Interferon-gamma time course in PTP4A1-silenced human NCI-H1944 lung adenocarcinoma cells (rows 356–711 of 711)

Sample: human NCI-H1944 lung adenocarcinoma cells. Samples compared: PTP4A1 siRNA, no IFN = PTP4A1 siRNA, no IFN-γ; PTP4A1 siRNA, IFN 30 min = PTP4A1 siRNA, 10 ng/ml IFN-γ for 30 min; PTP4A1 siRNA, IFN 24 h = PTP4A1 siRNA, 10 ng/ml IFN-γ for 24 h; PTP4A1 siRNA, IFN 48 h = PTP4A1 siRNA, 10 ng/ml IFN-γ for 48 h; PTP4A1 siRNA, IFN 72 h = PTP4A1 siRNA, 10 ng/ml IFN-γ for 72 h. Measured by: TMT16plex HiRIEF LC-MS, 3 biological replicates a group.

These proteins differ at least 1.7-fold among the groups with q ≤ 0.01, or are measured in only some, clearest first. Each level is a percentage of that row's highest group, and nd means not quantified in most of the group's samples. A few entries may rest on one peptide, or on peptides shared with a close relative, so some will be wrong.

Gene name,"PTP4A1 siRNA, no IFN","PTP4A1 siRNA, IFN 30 min","PTP4A1 siRNA, IFN 24 h","PTP4A1 siRNA, IFN 48 h","PTP4A1 siRNA, IFN 72 h"
PSME1,53,53,79,100,99
DNA2,100,99,87,61,48
CASP1,55,53,99,100,96
CIP2A,95,97,100,79,50
IGF2R,52,51,57,78,100
BORA,100,99,72,68,43
MLLT11,97,100,74,59,47
HSPB8,98,100,89,62,52
TYMP,53,52,68,90,100
PRIM1,97,100,88,66,50
TEX30,90,100,69,47,42
CEP78,100,100,84,69,49
OPTN,53,53,93,100,81
CEP97,99,100,86,66,52
OSGIN1,98,100,93,61,48
ULBP2,100,96,59,49,63
PAIP2B,87,100,55,46,51
PHLDA3,73,72,50,86,100
E2F7,100,99,91,56,47
SYDE1,100,87,57,44,38
TTF2,100,99,83,61,53
FANCM,97,100,87,63,48
CENPL,98,100,86,62,44
CENPX,97,98,100,73,51
SDC4,100,87,52,72,94
CA13,55,54,100,94,89
SAPCD2,100,100,78,54,47
MAGED1,98,100,55,54,63
PRIMA1,57,49,43,63,100
ID1,94,100,60,51,48
APOBEC3F,57,49,92,99,100
TNS2,95,100,62,52,84
RNF149,53,50,69,93,100
MRFAP1L1,100,97,39,77,85
ARHGEF39,100,97,60,50,44
RAB3D,99,100,73,58,51
ECD,100,98,64,59,51
NCF2,100,99,52,56,42
SPX,95,100,43,52,49
RHOV,76,83,49,89,100
CCNA2,94,100,77,53,47
TRIM15,76,77,100,58,49
NCAPD2,96,100,93,76,53
ACVR1B,57,59,49,71,100
CIT,100,95,87,70,53
C1RL,67,66,47,66,100
NETO2,98,100,58,49,47
FTL,55,53,54,69,100
LAMP2,54,54,54,73,100
IFNAR1,74,68,44,74,100
C1QTNF6,100,89,76,52,46
APOL3,49,46,100,89,71
DHFR,98,100,90,72,53
BBC3,55,51,89,89,100
CCDC110,44,41,68,85,100
RIF1,99,100,99,69,55
ERN2,98,100,75,59,48
TIMP3,82,100,54,52,43
RMI1,99,100,96,79,53
DNAJB5,97,100,65,44,42
SNTB1,58,56,53,71,100
PTTG1,91,100,76,59,46
SLC22A4,51,54,51,69,100
ANKRD22,52,54,100,92,83
OIP5,100,100,72,63,46
IFI35,56,55,86,100,96
SPDEF,100,76,57,42,46
AKNA,47,46,53,100,80
NUB1,56,55,94,100,87
PDK4,53,52,69,100,93
TCF3,100,96,71,48,51
TMEM127,54,57,48,100,90
PSME2,56,56,84,100,96
AHNAK2,64,62,54,89,100
HSPB1,99,100,84,62,54
SPP1,100,100,56,56,73
GABARAPL2,64,63,54,83,100
RAB15,99,100,86,67,54
RSAD2,55,54,87,100,64
HOXB7,100,98,51,60,86
CERK,98,100,46,79,96
NCAPH,96,100,96,79,54
PHYH,55,56,53,72,100
KIF15,99,100,94,75,55
EPHA5,55,51,100,68,51
PRIM2,98,100,88,68,54
SASS6,98,100,90,74,50
PSAT1,59,59,55,82,100
CLCN7,62,60,54,71,100
NEDD9,42,37,82,91,100
FANCD2,99,100,98,85,55
FYB1,53,51,100,92,86
TNFRSF12A,97,100,61,51,44
TRIM31,52,50,100,77,60
CALCOCO2,58,54,75,100,98
XRCC3,100,91,87,62,45
CENPQ,100,97,91,72,51
TAPBP,53,53,75,97,100
DMKN,79,71,47,79,100
MYBL2,100,97,94,67,53
LAMB3,100,100,56,68,63
PSMB8,56,54,89,99,100
CTDSP2,52,57,50,88,100
RB1CC1,63,64,54,79,100
POLA1,100,100,95,72,55
MANSC1,82,82,50,74,100
GALC,53,51,58,74,100
WDR62,100,95,93,74,54
HYLS1,100,98,59,63,57
BRCA2,93,90,100,76,53
AFAP1L1,100,98,82,57,50
RIOK3,57,56,69,100,94
DCBLD2,92,100,79,68,50
RACGAP1,100,98,88,73,55
MPZL3,100,93,50,85,92
EPS8L3,100,98,84,65,56
TGOLN2,62,65,54,79,100
RETREG1,50,51,58,94,100
GABARAPL1,56,54,97,100,96
NCAPD3,96,100,95,75,55
CALCOCO1,57,56,69,93,100
LGALS9,38,38,100,72,46
JPT1,98,100,94,71,55
RNF13,59,57,55,69,100
ERN1,56,56,67,100,85
EPS8L1,100,100,83,66,55
MTBP,100,94,77,65,55
STYX,99,100,79,56,54
CYLD,57,57,100,89,76
IRF4,96,100,68,48,47
CDK4,96,100,65,57,58
MYORG,100,95,77,54,49
CD82,48,50,48,59,100
CEP72,96,100,78,59,52
LETM2,100,92,65,60,45
MFAP3L,68,63,55,75,100
RAB20,60,55,99,100,95
ATG2A,56,57,53,69,100
LMCD1,95,100,86,67,56
TIMELESS,98,100,92,69,54
FPGS,100,99,80,59,54
TTYH3,68,66,53,59,100
HELB,58,56,100,79,66
B3GALT5,100,95,80,60,49
CCDC34,90,100,68,55,48
TIFA,82,82,100,65,51
G2E3,100,98,52,64,60
CENPP,85,100,98,52,36
FILIP1,98,100,72,55,57
ERCC6L,98,100,95,74,56
TPM2,99,100,85,72,54
FGL1,95,100,56,63,85
CENPI,100,93,83,66,54
PAQR7,100,100,51,54,63
GPT2,55,58,60,72,100
IFI44,51,52,91,100,99
BTC,56,53,73,100,99
FANCG,97,98,100,67,53
CASP7,58,58,100,94,85
PALM,57,57,63,77,100
SHQ1,99,100,75,59,56
TNFRSF10B,51,53,60,95,100
PLEK2,100,99,79,59,54
ABLIM2,51,52,62,68,100
AOX1,91,100,55,57,51
LRR1,94,100,79,65,49
TRNP1,100,84,52,65,69
RECQL4,100,97,100,70,53
RNF19B,58,50,100,99,94
CDC123,95,100,78,61,57
TNC,58,60,84,97,100
SYNPO2,94,100,76,61,54
LRRC45,87,100,64,40,50
TNS4,92,100,56,80,84
NADK,59,57,58,71,100
E2F1,86,100,83,56,47
UNG,98,100,84,57,60
SDCBP2,100,98,65,64,56
UCK2,94,100,85,64,57
MACROD2,44,47,50,58,100
SDC1,100,96,65,57,66
RBL1,100,100,93,76,53
MMAA,58,57,68,75,100
CYP26B1,96,100,56,71,80
OGFR,58,58,95,100,92
MNX1,94,100,76,65,52
LAMTOR5,78,82,55,68,100
DCDC2,99,100,65,56,77
TPP1,60,60,56,76,100
AMIGO2,69,68,54,68,100
R3HDM1,100,94,93,69,57
NCAPG,97,100,97,83,55
COQ8A,57,57,69,77,100
SLC9C2,100,95,76,52,37
MYC,78,79,100,67,56
IL6R,89,79,54,100,85
MICA,93,100,60,53,51
PGPEP1,58,64,55,78,100
APP,73,69,58,89,100
GAL3ST1,100,84,54,34,32
METTL2B,96,100,88,65,54
ZGRF1,79,100,86,56,51
MMACHC,98,100,66,50,63
ULK1,61,63,56,91,100
ISCU,58,58,57,79,100
AREG,100,68,72,57,49
RHPN1,98,100,71,46,55
CCDC138,100,91,80,55,48
RBBP8,99,100,82,61,57
GSTA4,93,100,79,57,55
DDIT3,56,53,100,79,64
SCD,72,75,56,62,100
F3,98,100,91,57,57
E2F6,98,100,82,63,57
NOL4L,100,94,77,61,47
CD55,54,54,56,80,100
FOS,62,100,67,56,53
CD320,100,94,65,58,56
CKS1B,100,99,75,70,52
IL4R,61,58,54,72,100
ADAMTS9,100,95,57,58,64
TNFRSF1A,75,72,54,76,100
HASPIN,100,100,97,79,50
CCDC85B,100,100,84,66,46
IL18R1,65,55,82,93,100
ABCA1,53,47,37,74,100
PLIN4,69,72,54,86,100
LMF1,51,53,58,74,100
PLSCR1,44,46,65,94,100
S100A12,100,100,77,53,57
HYAL1,96,100,63,51,64
SMURF2,98,100,98,74,54
NAV3,93,96,100,78,55
NEK2,100,85,57,54,48
TBC1D9,100,97,48,57,72
NPTXR,85,90,57,98,100
RAB26,92,100,58,57,98
SLC19A1,100,86,83,52,51
RAB3IL1,53,63,70,86,100
TIMP1,100,94,50,59,65
REXO5,95,100,76,63,53
POLE2,99,100,99,79,56
HROB,100,84,73,73,38
PCDHA12,73,72,56,85,100
ANTKMT,97,100,80,54,66
RAD51C,100,96,91,78,56
CD63,63,65,58,76,100
APLF,57,57,59,88,100
USP18,58,55,100,93,74
CCND1,96,89,57,100,92
DCTPP1,93,100,90,73,54
ATXN7L2,100,98,71,58,56
SLBP,94,92,100,57,56
YAE1,96,100,79,67,52
FOLR1,99,100,73,59,54
PRADC1,100,91,67,49,53
FHL2,91,100,79,63,54
TMEM92,96,100,68,50,54
BHLHE40,100,94,57,97,99
TICRR,100,91,79,70,55
NATD1,63,57,60,78,100
CDCA7L,93,100,63,71,57
CARD16,54,59,86,100,95
RIGI,57,59,100,98,95
FBXL20,58,56,58,83,100
ACSM5,50,58,88,76,100
INSIG2,100,98,63,56,71
CBX2,100,92,76,55,53
KDM7A,56,54,78,100,69
CEP83,86,100,89,69,56
SLC17A5,65,56,57,70,100
CDC42SE2,56,58,67,79,100
LIFR,58,55,77,89,100
ETFBKMT,56,56,58,79,100
ITM2B,66,58,55,71,100
ZNF385A,100,96,85,76,57
RRAGC,56,56,67,79,100
ORMDL3,98,95,37,69,100
PLEKHM3,69,64,53,84,100
THEMIS2,57,58,100,96,79
PLSCR4,55,55,83,86,100
NDUFA4L2,52,58,61,96,100
VSIR,76,76,57,96,100
SPINT2,94,80,55,69,100
C12orf75,100,89,76,53,50
TRIM40,60,57,100,76,59
MCOLN1,78,74,55,74,100
SLC38A4,78,74,53,65,100
GNG11,61,60,50,82,100
PRSS23,92,100,70,57,59
CCNA1,77,72,100,95,56
EGFL7,83,100,51,55,71
STYK1,100,86,72,60,51
ARF1,90,100,81,67,57
BIRC3,89,82,100,67,57
NET1,100,90,90,68,57
MTFR1L,59,64,57,63,100
NUAK1,100,94,57,72,85
CYP4Z1,92,100,88,82,54
REEP1,100,100,72,59,52
SLC35F6,63,63,53,91,100
RAX2,54,40,50,68,100
THNSL2,58,56,61,90,100
POTEI,100,58,53,49,37
KIF24,45,50,47,76,100
ZNF441,62,48,78,100,80
PPARGC1A,94,77,54,94,100
H1-6,58,57,52,100,93
ERAP2,62,42,100,90,89
G0S2,60,67,58,98,100
DCLRE1A,100,93,74,59,53
ARHGEF4,63,64,45,82,100
PTP4A3,61,57,59,86,100
SLC47A2,77,78,43,53,100
CNTN1,100,99,75,67,55
COL6A2,66,67,54,100,79
ORMDL2,92,100,70,55,62
VEGFA,72,56,100,90,88
CDK2AP1,84,100,91,68,52
ZNF107,81,84,100,67,54
GNA14,60,61,56,72,100
CDH3,100,84,76,54,53
MMP16,100,83,98,87,52
LEPR,65,74,52,81,100
EFNA1,85,72,55,84,100
RBMXL2,79,96,51,66,100
MYO1F,95,100,80,54,54
NPC1L1,61,57,58,87,100
MARCHF4,53,62,67,100,100
RRAGD,68,65,57,77,100
SARAF,69,58,56,68,100
WDR54,82,100,98,57,49
LAD1,100,66,58,69,49
OBSCN,45,45,57,100,93
SLC8B1,80,100,57,76,93
KCNH7,46,45,53,100,92
BBLN,100,94,56,60,71
SERPINF1,100,71,51,61,48
CCDC169,51,53,58,100,82
PLAAT3,93,100,76,72,55
ITGAD,100,47,85,48,62
MARCOL,52,80,98,63,100
BDNF,97,100,61,56,94
FAM24B,53,55,60,100,87
FOXQ1,52,51,76,91,100
UBE2E3,100,82,62,53,73
OGDHL,71,58,65,86,100
S100A2,94,100,66,62,57
FAM171A1,68,72,54,68,100
BATF3,57,67,100,72,61
C11orf97,96,60,100,69,57
F13A1,72,100,56,59,70
MNS1,100,85,71,57,58
TEKT3,99,59,100,74,54
SLC50A1,57,70,90,100,96
ANTXR1,100,92,57,76,77